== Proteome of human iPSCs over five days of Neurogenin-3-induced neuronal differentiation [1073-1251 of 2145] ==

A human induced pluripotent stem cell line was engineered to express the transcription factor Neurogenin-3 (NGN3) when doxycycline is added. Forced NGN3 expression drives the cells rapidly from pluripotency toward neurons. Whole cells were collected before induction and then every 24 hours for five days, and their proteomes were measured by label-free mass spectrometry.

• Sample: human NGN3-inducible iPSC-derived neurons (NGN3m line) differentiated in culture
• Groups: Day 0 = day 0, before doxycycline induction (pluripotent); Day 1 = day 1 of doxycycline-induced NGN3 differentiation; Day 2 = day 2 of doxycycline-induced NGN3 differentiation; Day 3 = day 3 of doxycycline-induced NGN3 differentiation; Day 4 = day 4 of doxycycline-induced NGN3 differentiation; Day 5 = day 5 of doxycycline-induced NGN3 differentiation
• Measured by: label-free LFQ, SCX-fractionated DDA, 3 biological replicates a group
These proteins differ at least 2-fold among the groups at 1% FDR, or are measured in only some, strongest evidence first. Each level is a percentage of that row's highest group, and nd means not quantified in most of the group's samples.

RPS6KA1 (Ribosomal protein S6 kinase alpha-1): Day 0 = 70, Day 1 = 74, Day 2 = 100, Day 3 = 70, Day 4 = 60, Day 5 = 39; RACK1 (Small ribosomal subunit protein RACK1): Day 0 = 100, Day 1 = 95, Day 2 = 86, Day 3 = 69, Day 4 = 57, Day 5 = 48; BUB1 (Mitotic checkpoint serine/threonine-protein kinase BUB1): Day 0 = 75, Day 1 = 100, Day 2 = 60, Day 3 = 37, Day 4 = nd, Day 5 = nd; RIMS4 (Regulating synaptic membrane exocytosis protein 4): Day 0 = nd, Day 1 = 33, Day 2 = 30, Day 3 = 31, Day 4 = 50, Day 5 = 100; TARDBP (TAR DNA-binding protein 43): Day 0 = 40, Day 1 = 59, Day 2 = 72, Day 3 = 91, Day 4 = 100, Day 5 = 89; CHGA (Chromogranin-A): Day 0 = nd, Day 1 = nd, Day 2 = nd, Day 3 = nd, Day 4 = 34, Day 5 = 100; AIP (AH receptor-interacting protein): Day 0 = 39, Day 1 = 57, Day 2 = 77, Day 3 = 90, Day 4 = 100, Day 5 = 67; RPS6 (Small ribosomal subunit protein eS6): Day 0 = 99, Day 1 = 100, Day 2 = 89, Day 3 = 71, Day 4 = 64, Day 5 = 45; BAZ1B (Tyrosine-protein kinase BAZ1B): Day 0 = 46, Day 1 = 47, Day 2 = 51, Day 3 = 57, Day 4 = 71, Day 5 = 100; TRIM3 (Tripartite motif-containing protein 3): Day 0 = nd, Day 1 = 36, Day 2 = 49, Day 3 = 58, Day 4 = 68, Day 5 = 100; PLIN3 (Perilipin-3): Day 0 = 100, Day 1 = 84, Day 2 = 85, Day 3 = 77, Day 4 = 57, Day 5 = 42; PAK1 (Serine/threonine-protein kinase PAK 1): Day 0 = 100, Day 1 = 76, Day 2 = 58, Day 3 = 52, Day 4 = 58, Day 5 = 43; PLXNB2 (Plexin-B2): Day 0 = 31, Day 1 = nd, Day 2 = nd, Day 3 = 50, Day 4 = 67, Day 5 = 100; UBE2L6 (Ubiquitin/ISG15-conjugating enzyme E2 L6): Day 0 = 36, Day 1 = 37, Day 2 = 56, Day 3 = 97, Day 4 = 100, Day 5 = 77.
TATDN1 (Deoxyribonuclease TATDN1): Day 0 = 100, Day 1 = 89, Day 2 = 97, Day 3 = 89, Day 4 = 75, Day 5 = 36; ZRANB2 (Zinc finger Ran-binding domain-containing protein 2): Day 0 = 58, Day 1 = 71, Day 2 = 100, Day 3 = 82, Day 4 = 74, Day 5 = 31; HSPA12A (Heat shock 70 kDa protein 12A): Day 0 = nd, Day 1 = 39, Day 2 = 85, Day 3 = 100, Day 4 = 65, Day 5 = 92; LUC7L (Putative RNA-binding protein Luc7-like 1): Day 0 = 55, Day 1 = 100, Day 2 = 97, Day 3 = 90, Day 4 = 74, Day 5 = 36; PIR (Pirin): Day 0 = 48, Day 1 = 100, Day 2 = 78, Day 3 = 35, Day 4 = nd, Day 5 = nd; SLC27A2 (Long-chain fatty acid transport protein 2): Day 0 = 100, Day 1 = 30, Day 2 = nd, Day 3 = nd, Day 4 = nd, Day 5 = nd; PSPH (Phosphoserine phosphatase): Day 0 = 80, Day 1 = 100, Day 2 = 76, Day 3 = 57, Day 4 = 52, Day 5 = 42; NDUFV2 (NADH dehydrogenase [ubiquinone] flavoprotein 2, mitochondrial): Day 0 = 46, Day 1 = 41, Day 2 = 49, Day 3 = 49, Day 4 = 51, Day 5 = 100; TTF2 (Transcription termination factor 2): Day 0 = 100, Day 1 = 78, Day 2 = 80, Day 3 = 57, Day 4 = 50, Day 5 = 40; NCDN (Neurochondrin): Day 0 = 63, Day 1 = 48, Day 2 = 39, Day 3 = 50, Day 4 = 65, Day 5 = 100; CLINT1 (Clathrin interactor 1): Day 0 = 86, Day 1 = 100, Day 2 = 87, Day 3 = 83, Day 4 = 75, Day 5 = 38; UAP1 (UDP-N-acetylhexosamine pyrophosphorylase): Day 0 = 42, Day 1 = 87, Day 2 = 100, Day 3 = 96, Day 4 = 64, Day 5 = 44; MTA1 (Metastasis-associated protein MTA1): Day 0 = 73, Day 1 = 50, Day 2 = 44, Day 3 = 54, Day 4 = 87, Day 5 = 100; STX3 (Syntaxin-3): Day 0 = 81, Day 1 = 100, Day 2 = 75, Day 3 = 43, Day 4 = 44, Day 5 = 39.
GLRX (Glutaredoxin-1): Day 0 = 37, Day 1 = 60, Day 2 = 100, Day 3 = 73, Day 4 = 74, Day 5 = 49; DBI (Acyl-CoA-binding protein): Day 0 = 62, Day 1 = 70, Day 2 = 100, Day 3 = 65, Day 4 = 79, Day 5 = 39; CELSR2 (Cadherin EGF LAG seven-pass G-type receptor 2): Day 0 = nd, Day 1 = nd, Day 2 = 29, Day 3 = 48, Day 4 = 71, Day 5 = 100; NBEA (Neurobeachin): Day 0 = 96, Day 1 = 59, Day 2 = 41, Day 3 = 44, Day 4 = 67, Day 5 = 100; LYAR (Cell growth-regulating nucleolar protein): Day 0 = 91, Day 1 = 100, Day 2 = 80, Day 3 = 74, Day 4 = 53, Day 5 = 38; PDHB (Pyruvate dehydrogenase E1 component subunit beta, mitochondrial): Day 0 = 49, Day 1 = 45, Day 2 = 45, Day 3 = 57, Day 4 = 69, Day 5 = 100; CORO7-PAM16 (Coronin): Day 0 = 48, Day 1 = 44, Day 2 = 48, Day 3 = 63, Day 4 = 88, Day 5 = 100; AKAP12 (A-kinase anchor protein 12): Day 0 = 44, Day 1 = 60, Day 2 = 100, Day 3 = 91, Day 4 = 66, Day 5 = 72; PSME3 (Proteasome activator complex subunit 3): Day 0 = 100, Day 1 = 70, Day 2 = 56, Day 3 = 58, Day 4 = 45, Day 5 = 38; RPS14 (Small ribosomal subunit protein uS11): Day 0 = 93, Day 1 = 100, Day 2 = 81, Day 3 = 64, Day 4 = 71, Day 5 = 44; LCK (Tyrosine-protein kinase Lck): Day 0 = 100, Day 1 = 30, Day 2 = nd, Day 3 = nd, Day 4 = nd, Day 5 = nd; PGM1 (Phosphoglucomutase-1): Day 0 = 81, Day 1 = 73, Day 2 = 95, Day 3 = 100, Day 4 = 85, Day 5 = 47; CSE1L (Exportin-2): Day 0 = 90, Day 1 = 100, Day 2 = 83, Day 3 = 96, Day 4 = 60, Day 5 = 49; TOLLIP (Toll-interacting protein): Day 0 = 35, Day 1 = 37, Day 2 = 44, Day 3 = 67, Day 4 = 83, Day 5 = 100.
SSB (Lupus La protein): Day 0 = 85, Day 1 = 100, Day 2 = 99, Day 3 = 84, Day 4 = 68, Day 5 = 41; EIF4E (Eukaryotic translation initiation factor 4E): Day 0 = 76, Day 1 = 100, Day 2 = 97, Day 3 = 89, Day 4 = 69, Day 5 = 41; OCLN (Occludin): Day 0 = 100, Day 1 = 30, Day 2 = nd, Day 3 = nd, Day 4 = nd, Day 5 = nd; ELAVL1 (ELAV-like protein 1): Day 0 = 46, Day 1 = 79, Day 2 = 83, Day 3 = 76, Day 4 = 92, Day 5 = 100; PREB (Guanine nucleotide-exchange factor SEC12): Day 0 = 34, Day 1 = 57, Day 2 = 61, Day 3 = 48, Day 4 = 93, Day 5 = 100; RCN2 (Reticulocalbin-2): Day 0 = 40, Day 1 = 48, Day 2 = 57, Day 3 = 74, Day 4 = 61, Day 5 = 100; TDG (G/T mismatch-specific thymine DNA glycosylase): Day 0 = 32, Day 1 = nd, Day 2 = nd, Day 3 = 59, Day 4 = 100, Day 5 = 54; ZNF93 (Zinc finger protein 93): Day 0 = 77, Day 1 = 100, Day 2 = nd, Day 3 = 62, Day 4 = nd, Day 5 = 27; ZNF281 (Zinc finger protein 281): Day 0 = 100, Day 1 = 57, Day 2 = 48, Day 3 = 44, Day 4 = 44, Day 5 = 46; TXNDC17 (Thioredoxin domain-containing protein 17): Day 0 = 87, Day 1 = 99, Day 2 = 100, Day 3 = 92, Day 4 = 81, Day 5 = 45; PTPRS (Receptor-type tyrosine-protein phosphatase S): Day 0 = nd, Day 1 = nd, Day 2 = nd, Day 3 = 26, Day 4 = 50, Day 5 = 100; RPL17 (Large ribosomal subunit protein uL22): Day 0 = 79, Day 1 = 100, Day 2 = 91, Day 3 = 67, Day 4 = 63, Day 5 = 46; ROBO2 (Roundabout homolog 2): Day 0 = nd, Day 1 = nd, Day 2 = nd, Day 3 = nd, Day 4 = 35, Day 5 = 100; MEAK7 (MTOR-associated protein MEAK7): Day 0 = 32, Day 1 = 38, Day 2 = 49, Day 3 = 48, Day 4 = 71, Day 5 = 100.
HSPA13 (Heat shock 70 kDa protein 13): Day 0 = 39, Day 1 = 46, Day 2 = 56, Day 3 = 51, Day 4 = 71, Day 5 = 100; HARS1 (Histidine--tRNA ligase, cytoplasmic): Day 0 = 46, Day 1 = 67, Day 2 = 85, Day 3 = 97, Day 4 = 100, Day 5 = 79; STRAP (Serine-threonine kinase receptor-associated protein): Day 0 = 92, Day 1 = 100, Day 2 = 93, Day 3 = 78, Day 4 = 67, Day 5 = 47; MMP14 (Matrix metalloproteinase-14): Day 0 = 50, Day 1 = 35, Day 2 = 54, Day 3 = 65, Day 4 = 100, Day 5 = 68; DIMT1 (Dimethyladenosine transferase): Day 0 = 100, Day 1 = 62, Day 2 = 57, Day 3 = 53, Day 4 = 48, Day 5 = 42; G6PD (Glucose-6-phosphate 1-dehydrogenase): Day 0 = 66, Day 1 = 64, Day 2 = 60, Day 3 = 44, Day 4 = 66, Day 5 = 100; ARVCF (Splicing regulator ARVCF): Day 0 = 27, Day 1 = nd, Day 2 = nd, Day 3 = nd, Day 4 = 39, Day 5 = 100; NME1-NME2 (Nucleoside diphosphate kinase): Day 0 = 82, Day 1 = 99, Day 2 = 100, Day 3 = 94, Day 4 = 68, Day 5 = 45; TYMS (Thymidylate synthase): Day 0 = 37, Day 1 = nd, Day 2 = 86, Day 3 = 100, Day 4 = nd, Day 5 = nd; DDX46 (Probable ATP-dependent RNA helicase DDX46): Day 0 = 64, Day 1 = 83, Day 2 = 95, Day 3 = 100, Day 4 = 81, Day 5 = 47; UBE2T (Ubiquitin-conjugating enzyme E2 T): Day 0 = 40, Day 1 = 80, Day 2 = 100, Day 3 = 79, Day 4 = 32, Day 5 = nd; AGTPBP1 (Cytosolic carboxypeptidase 1): Day 0 = 100, Day 1 = 54, Day 2 = 41, Day 3 = 46, Day 4 = 70, Day 5 = 99; GSTK1 (Glutathione S-transferase kappa 1): Day 0 = 43, Day 1 = 49, Day 2 = 47, Day 3 = 67, Day 4 = 77, Day 5 = 100; ARFIP1 (Arfaptin-1): Day 0 = 100, Day 1 = 89, Day 2 = 76, Day 3 = 72, Day 4 = 67, Day 5 = 46.
CDC7 (Cell division cycle 7-related protein kinase): Day 0 = 100, Day 1 = 67, Day 2 = 50, Day 3 = 34, Day 4 = nd, Day 5 = nd; MED13 (Mediator of RNA polymerase II transcription subunit 13): Day 0 = nd, Day 1 = 28, Day 2 = 58, Day 3 = 76, Day 4 = 100, Day 5 = 68; NXF1 (Nuclear RNA export factor 1): Day 0 = 46, Day 1 = 67, Day 2 = 68, Day 3 = 72, Day 4 = 88, Day 5 = 100; THOP1 (Thimet oligopeptidase): Day 0 = 99, Day 1 = 100, Day 2 = 94, Day 3 = 78, Day 4 = 62, Day 5 = 43; LPCAT1 (Lysophosphatidylcholine acyltransferase 1): Day 0 = 92, Day 1 = 64, Day 2 = 52, Day 3 = 30, Day 4 = 35, Day 5 = 100; FAM177A1 (Protein FAM177A1): Day 0 = 63, Day 1 = 59, Day 2 = 46, Day 3 = 41, Day 4 = 75, Day 5 = 100; EIF5A/EIF5AL1 (Eukaryotic translation initiation factor 5A-1): Day 0 = 100, Day 1 = 87, Day 2 = 96, Day 3 = 61, Day 4 = 56, Day 5 = 46; RCOR2 (REST corepressor 2): Day 0 = 48, Day 1 = 88, Day 2 = 93, Day 3 = 94, Day 4 = 95, Day 5 = 100; CYCS (Cytochrome c): Day 0 = 29, Day 1 = 55, Day 2 = 100, Day 3 = 62, Day 4 = 84, Day 5 = 66; CDC25B (M-phase inducer phosphatase 2): Day 0 = nd, Day 1 = 100, Day 2 = 93, Day 3 = 29, Day 4 = nd, Day 5 = nd; NFASC (Neurofascin): Day 0 = nd, Day 1 = 34, Day 2 = nd, Day 3 = nd, Day 4 = 25, Day 5 = 100; SLC25A6 (ADP/ATP translocase 3): Day 0 = 37, Day 1 = 55, Day 2 = 57, Day 3 = 59, Day 4 = 72, Day 5 = 100; TMX3 (Protein disulfide-isomerase TMX3): Day 0 = 45, Day 1 = 48, Day 2 = 50, Day 3 = 65, Day 4 = 82, Day 5 = 100; LSS (Lanosterol synthase): Day 0 = 43, Day 1 = 56, Day 2 = 52, Day 3 = 50, Day 4 = 64, Day 5 = 100.
HMOX2 (Heme oxygenase 2): Day 0 = 50, Day 1 = 44, Day 2 = 50, Day 3 = 56, Day 4 = 66, Day 5 = 100; NCSTN (Nicastrin): Day 0 = 51, Day 1 = 39, Day 2 = 36, Day 3 = 51, Day 4 = 65, Day 5 = 100; NUDCD1 (NudC domain-containing protein 1): Day 0 = 100, Day 1 = 100, Day 2 = 88, Day 3 = 86, Day 4 = 69, Day 5 = 45; GEMIN5 (Gem-associated protein 5): Day 0 = 100, Day 1 = 99, Day 2 = 93, Day 3 = 82, Day 4 = 63, Day 5 = 44; CLIC4 (Chloride intracellular channel protein 4): Day 0 = 100, Day 1 = 81, Day 2 = 62, Day 3 = 55, Day 4 = 49, Day 5 = 44; NDRG2 (NDRG family member 2): Day 0 = 33, Day 1 = 47, Day 2 = 61, Day 3 = 100, Day 4 = 46, Day 5 = nd; NIPBL (Nipped-B-like protein): Day 0 = 42, Day 1 = 42, Day 2 = 50, Day 3 = 64, Day 4 = 71, Day 5 = 100; ZC3H15 (Zinc finger CCCH domain-containing protein 15): Day 0 = 75, Day 1 = 100, Day 2 = 100, Day 3 = 69, Day 4 = 59, Day 5 = 47; XRCC4 (DNA repair protein XRCC4): Day 0 = 87, Day 1 = 93, Day 2 = 100, Day 3 = 87, Day 4 = 79, Day 5 = 37; PWWP3A (PWWP domain-containing DNA repair factor 3A): Day 0 = 37, Day 1 = 27, Day 2 = 36, Day 3 = 35, Day 4 = 77, Day 5 = 100; MAP2K6 (Dual specificity mitogen-activated protein kinase kinase 6): Day 0 = 100, Day 1 = 52, Day 2 = 39, Day 3 = 42, Day 4 = 45, Day 5 = 48; THUMPD1 (THUMP domain-containing protein 1): Day 0 = 87, Day 1 = 100, Day 2 = 95, Day 3 = 73, Day 4 = 76, Day 5 = 42; TRIM27 (Zinc finger protein RFP): Day 0 = 38, Day 1 = 35, Day 2 = 47, Day 3 = 54, Day 4 = 74, Day 5 = 100; CYP51A1 (Lanosterol 14-alpha demethylase): Day 0 = 45, Day 1 = 100, Day 2 = 68, Day 3 = 66, Day 4 = 75, Day 5 = 97.
PALLD (Palladin): Day 0 = 48, Day 1 = 100, Day 2 = 91, Day 3 = 77, Day 4 = 71, Day 5 = 44; ITM2B (Integral membrane protein 2B): Day 0 = 41, Day 1 = 100, Day 2 = 66, Day 3 = 43, Day 4 = nd, Day 5 = 34; ANXA2/ANXA2P2 (Annexin A2): Day 0 = 46, Day 1 = 48, Day 2 = 65, Day 3 = 64, Day 4 = 75, Day 5 = 100; RBPMS2 (RNA-binding protein with multiple splicing 2): Day 0 = 100, Day 1 = 30, Day 2 = nd, Day 3 = nd, Day 4 = nd, Day 5 = nd; PIH1D1 (PIH1 domain-containing protein 1): Day 0 = 81, Day 1 = 100, Day 2 = 82, Day 3 = 65, Day 4 = 53, Day 5 = 32; CHML (Rab proteins geranylgeranyltransferase component A 2): Day 0 = 100, Day 1 = 100, Day 2 = 65, Day 3 = 37, Day 4 = nd, Day 5 = nd; ZNRD2 (Protein ZNRD2): Day 0 = 100, Day 1 = 92, Day 2 = 92, Day 3 = 62, Day 4 = 56, Day 5 = 42; RTN3 (Reticulon-3): Day 0 = 41, Day 1 = 61, Day 2 = 67, Day 3 = 56, Day 4 = 68, Day 5 = 100; RABGAP1 (Rab GTPase-activating protein 1): Day 0 = 37, Day 1 = 48, Day 2 = 61, Day 3 = 71, Day 4 = 71, Day 5 = 100; ACOT9 (Acyl-coenzyme A thioesterase 9, mitochondrial): Day 0 = 51, Day 1 = 41, Day 2 = 45, Day 3 = 41, Day 4 = 58, Day 5 = 100; DOCK11 (Dedicator of cytokinesis protein 11): Day 0 = nd, Day 1 = nd, Day 2 = nd, Day 3 = 32, Day 4 = 51, Day 5 = 100; RRP15 (RRP15-like protein): Day 0 = 100, Day 1 = 81, Day 2 = 70, Day 3 = 56, Day 4 = 68, Day 5 = 43; PIK3C2A (Phosphatidylinositol 4-phosphate 3-kinase C2 domain-containing subunit alpha): Day 0 = 99, Day 1 = 100, Day 2 = 99, Day 3 = 95, Day 4 = 62, Day 5 = 41; GSR (Glutathione reductase, mitochondrial): Day 0 = 95, Day 1 = 100, Day 2 = 99, Day 3 = 86, Day 4 = 79, Day 5 = 48.
AKAP8L (A-kinase anchor protein 8-like): Day 0 = 35, Day 1 = 54, Day 2 = 93, Day 3 = 95, Day 4 = 100, Day 5 = 61; GTPBP6 (Putative GTP-binding protein 6): Day 0 = 36, Day 1 = 47, Day 2 = 55, Day 3 = 59, Day 4 = 60, Day 5 = 100; TXNDC9 (Thioredoxin domain-containing protein 9): Day 0 = 84, Day 1 = 100, Day 2 = 99, Day 3 = 84, Day 4 = 71, Day 5 = 47; ENOPH1 (Enolase-phosphatase E1): Day 0 = 76, Day 1 = 100, Day 2 = 91, Day 3 = 67, Day 4 = 58, Day 5 = 43; GLS (Glutaminase kidney isoform, mitochondrial): Day 0 = 43, Day 1 = 70, Day 2 = 65, Day 3 = 75, Day 4 = 84, Day 5 = 100; PRKAR2A (cAMP-dependent protein kinase type II-alpha regulatory subunit): Day 0 = 43, Day 1 = 41, Day 2 = 49, Day 3 = 65, Day 4 = 80, Day 5 = 100; SLC25A3 (Solute carrier family 25 member 3): Day 0 = 40, Day 1 = 47, Day 2 = 51, Day 3 = 80, Day 4 = 89, Day 5 = 100; AKAP1 (A-kinase anchor protein 1, mitochondrial): Day 0 = 100, Day 1 = 62, Day 2 = 55, Day 3 = 41, Day 4 = 36, Day 5 = 62; TOMM6 (Mitochondrial import receptor subunit TOM6 homolog): Day 0 = nd, Day 1 = 36, Day 2 = 17, Day 3 = 44, Day 4 = 51, Day 5 = 100; ACAD8 (Isobutyryl-CoA dehydrogenase, mitochondrial): Day 0 = 52, Day 1 = 47, Day 2 = 44, Day 3 = 65, Day 4 = 62, Day 5 = 100; NCOR2 (Nuclear receptor corepressor 2): Day 0 = 90, Day 1 = 100, Day 2 = 89, Day 3 = 100, Day 4 = 62, Day 5 = 34; RPS18 (Small ribosomal subunit protein uS13): Day 0 = 78, Day 1 = 100, Day 2 = 98, Day 3 = 77, Day 4 = 75, Day 5 = 44; MRPL43 (Large ribosomal subunit protein mL43): Day 0 = 28, Day 1 = nd, Day 2 = 32, Day 3 = 34, Day 4 = 29, Day 5 = 100; SRSF1 (Serine/arginine-rich splicing factor 1): Day 0 = 44, Day 1 = 54, Day 2 = 58, Day 3 = 70, Day 4 = 65, Day 5 = 100.
CEND1 (Cell cycle exit and neuronal differentiation protein 1): Day 0 = nd, Day 1 = nd, Day 2 = 37, Day 3 = 61, Day 4 = 80, Day 5 = 100; EXOC1 (Exocyst complex component 1): Day 0 = 49, Day 1 = 66, Day 2 = 93, Day 3 = 92, Day 4 = 94, Day 5 = 100; RPLP0/RPLP0P6 (Large ribosomal subunit protein uL10): Day 0 = 100, Day 1 = 80, Day 2 = 69, Day 3 = 54, Day 4 = 55, Day 5 = 46; NDUFV1 (NADH dehydrogenase [ubiquinone] flavoprotein 1, mitochondrial): Day 0 = 46, Day 1 = 45, Day 2 = 44, Day 3 = 48, Day 4 = 65, Day 5 = 100; DUS3L (tRNA-dihydrouridine(47) synthase [NAD(P)(+)]-like): Day 0 = 49, Day 1 = 58, Day 2 = 82, Day 3 = 100, Day 4 = 64, Day 5 = 34; CENPQ (Centromere protein Q): Day 0 = 100, Day 1 = 36, Day 2 = 24, Day 3 = 19, Day 4 = 23, Day 5 = nd; SRCAP (Helicase SRCAP): Day 0 = nd, Day 1 = 31, Day 2 = 40, Day 3 = 29, Day 4 = 47, Day 5 = 100; SNAP29 (Synaptosomal-associated protein 29): Day 0 = 42, Day 1 = 49, Day 2 = 84, Day 3 = 100, Day 4 = 85, Day 5 = 58; PITRM1 (Presequence protease, mitochondrial): Day 0 = 47, Day 1 = 52, Day 2 = 53, Day 3 = 57, Day 4 = 61, Day 5 = 100; C15orf38-AP3S2 (Arpin): Day 0 = 100, Day 1 = 37, Day 2 = 54, Day 3 = 60, Day 4 = 63, Day 5 = 32; VEZT (Vezatin): Day 0 = 37, Day 1 = 45, Day 2 = 41, Day 3 = 32, Day 4 = 72, Day 5 = 100; BRD3 (Bromodomain-containing protein 3): Day 0 = 100, Day 1 = 54, Day 2 = 45, Day 3 = 41, Day 4 = 78, Day 5 = 76; CA2 (Carbonic anhydrase 2): Day 0 = 77, Day 1 = 100, Day 2 = 97, Day 3 = 55, Day 4 = 35, Day 5 = nd; SHMT1 (Serine hydroxymethyltransferase, cytosolic): Day 0 = 100, Day 1 = 85, Day 2 = 88, Day 3 = 78, Day 4 = 48, Day 5 = 43.
PACSIN2 (Protein kinase C and casein kinase substrate in neurons protein 2): Day 0 = 92, Day 1 = 100, Day 2 = 89, Day 3 = 68, Day 4 = 55, Day 5 = 48; FTO (Alpha-ketoglutarate-dependent dioxygenase FTO): Day 0 = 60, Day 1 = 68, Day 2 = 92, Day 3 = 100, Day 4 = 79, Day 5 = 44; EIF3B (Eukaryotic translation initiation factor 3 subunit B): Day 0 = 94, Day 1 = 100, Day 2 = 95, Day 3 = 86, Day 4 = 71, Day 5 = 49; FRYL (Protein furry homolog-like): Day 0 = 30, Day 1 = 83, Day 2 = 79, Day 3 = 100, Day 4 = 77, Day 5 = 60; SDAD1 (Protein SDA1 homolog): Day 0 = 100, Day 1 = 89, Day 2 = 63, Day 3 = 63, Day 4 = 55, Day 5 = 47; VRK1 (Serine/threonine-protein kinase VRK1): Day 0 = 47, Day 1 = 79, Day 2 = 97, Day 3 = 100, Day 4 = 94, Day 5 = 62; TIMM13 (Mitochondrial import inner membrane translocase subunit Tim13): Day 0 = 100, Day 1 = 64, Day 2 = 55, Day 3 = 41, Day 4 = 38, Day 5 = 66; PCYOX1 (Prenylcysteine oxidase 1): Day 0 = 51, Day 1 = 47, Day 2 = 38, Day 3 = 63, Day 4 = 61, Day 5 = 100; GSTM2 (Glutathione S-transferase Mu 2): Day 0 = 49, Day 1 = 56, Day 2 = 58, Day 3 = 86, Day 4 = 99, Day 5 = 100; NPC1 (NPC intracellular cholesterol transporter 1): Day 0 = 65, Day 1 = 33, Day 2 = 27, Day 3 = 42, Day 4 = 58, Day 5 = 100; MAP1S (Microtubule-associated protein 1S): Day 0 = 43, Day 1 = 71, Day 2 = 84, Day 3 = 93, Day 4 = 84, Day 5 = 100; ARIH2 (E3 ubiquitin-protein ligase ARIH2): Day 0 = 39, Day 1 = 85, Day 2 = 100, Day 3 = 66, Day 4 = 64, Day 5 = 39; PARD6B (Partitioning defective 6 homolog beta): Day 0 = 93, Day 1 = 100, Day 2 = 80, Day 3 = 41, Day 4 = 44, Day 5 = 39; RAB34 (Ras-related protein Rab-34): Day 0 = 100, Day 1 = 57, Day 2 = 41, Day 3 = 38, Day 4 = 38, Day 5 = 38.
HIRA (Protein HIRA): Day 0 = 51, Day 1 = 40, Day 2 = 41, Day 3 = 44, Day 4 = 69, Day 5 = 100; TMED5 (Transmembrane emp24 domain-containing protein 5): Day 0 = 45, Day 1 = 36, Day 2 = 46, Day 3 = 59, Day 4 = 56, Day 5 = 100; PPP4R1 (Serine/threonine-protein phosphatase 4 regulatory subunit 1): Day 0 = 46, Day 1 = 58, Day 2 = 83, Day 3 = 91, Day 4 = 84, Day 5 = 100; ATP2A1 (Sarcoplasmic/endoplasmic reticulum calcium ATPase 1): Day 0 = nd, Day 1 = nd, Day 2 = nd, Day 3 = nd, Day 4 = 36, Day 5 = 100; GAMT (Guanidinoacetate N-methyltransferase): Day 0 = 39, Day 1 = 46, Day 2 = 70, Day 3 = 82, Day 4 = 100, Day 5 = 89; EP300 (Histone acetyltransferase p300): Day 0 = 81, Day 1 = 100, Day 2 = 96, Day 3 = 97, Day 4 = 89, Day 5 = 42; LRCH4 (Leucine-rich repeat and calponin homology domain-containing protein 4): Day 0 = 40, Day 1 = 51, Day 2 = 59, Day 3 = 73, Day 4 = 78, Day 5 = 100; COX7A2 (Cytochrome c oxidase subunit 7A2, mitochondrial): Day 0 = 97, Day 1 = 57, Day 2 = 39, Day 3 = 46, Day 4 = 53, Day 5 = 100; TTC7B (Tetratricopeptide repeat protein 7B): Day 0 = nd, Day 1 = 40, Day 2 = 48, Day 3 = nd, Day 4 = 63, Day 5 = 100; ATAD3B (ATPase family AAA domain-containing protein 3B): Day 0 = 100, Day 1 = 71, Day 2 = 40, Day 3 = 40, Day 4 = 34, Day 5 = 38; DCK (Deoxycytidine kinase): Day 0 = 53, Day 1 = 91, Day 2 = 100, Day 3 = 69, Day 4 = 48, Day 5 = 33; HDAC9 (Histone deacetylase 9): Day 0 = nd, Day 1 = nd, Day 2 = 37, Day 3 = 84, Day 4 = 100, Day 5 = 39; ATAD1 (Outer mitochondrial transmembrane helix translocase): Day 0 = 78, Day 1 = 49, Day 2 = 42, Day 3 = 46, Day 4 = 55, Day 5 = 100; FOXRED1 (FAD-dependent oxidoreductase domain-containing protein 1): Day 0 = 46, Day 1 = 36, Day 2 = 45, Day 3 = 59, Day 4 = 60, Day 5 = 100.
GULP1 (PTB domain-containing engulfment adapter protein 1): Day 0 = 100, Day 1 = 67, Day 2 = 72, Day 3 = 42, Day 4 = 36, Day 5 = nd; RBX1 (E3 ubiquitin-protein ligase RBX1): Day 0 = 64, Day 1 = 94, Day 2 = 100, Day 3 = 63, Day 4 = 47, Day 5 = 37; ATP13A1 (Endoplasmic reticulum transmembrane helix translocase): Day 0 = 68, Day 1 = 53, Day 2 = 45, Day 3 = 61, Day 4 = 74, Day 5 = 100; PRKG1 (cGMP-dependent protein kinase 1): Day 0 = nd, Day 1 = nd, Day 2 = nd, Day 3 = nd, Day 4 = 40, Day 5 = 100; EIF3L (Eukaryotic translation initiation factor 3 subunit L): Day 0 = 94, Day 1 = 100, Day 2 = 97, Day 3 = 91, Day 4 = 82, Day 5 = 49; MTCL2 (Microtubule cross-linking factor 2): Day 0 = nd, Day 1 = 48, Day 2 = 100, Day 3 = 89, Day 4 = 68, Day 5 = 66; HOOK3 (Protein Hook homolog 3): Day 0 = 36, Day 1 = 57, Day 2 = 81, Day 3 = 100, Day 4 = 91, Day 5 = 81; MKLN1 (Muskelin): Day 0 = 100, Day 1 = 85, Day 2 = 81, Day 3 = 78, Day 4 = 62, Day 5 = 40; ETFDH (Electron transfer flavoprotein-ubiquinone oxidoreductase, mitochondrial): Day 0 = 40, Day 1 = 47, Day 2 = 57, Day 3 = 64, Day 4 = 80, Day 5 = 100; EPB41 (Protein 4.1): Day 0 = 57, Day 1 = 47, Day 2 = 49, Day 3 = 46, Day 4 = 58, Day 5 = 100; HSPA14 (Heat shock 70 kDa protein 14): Day 0 = 96, Day 1 = 97, Day 2 = 100, Day 3 = 82, Day 4 = 72, Day 5 = 49.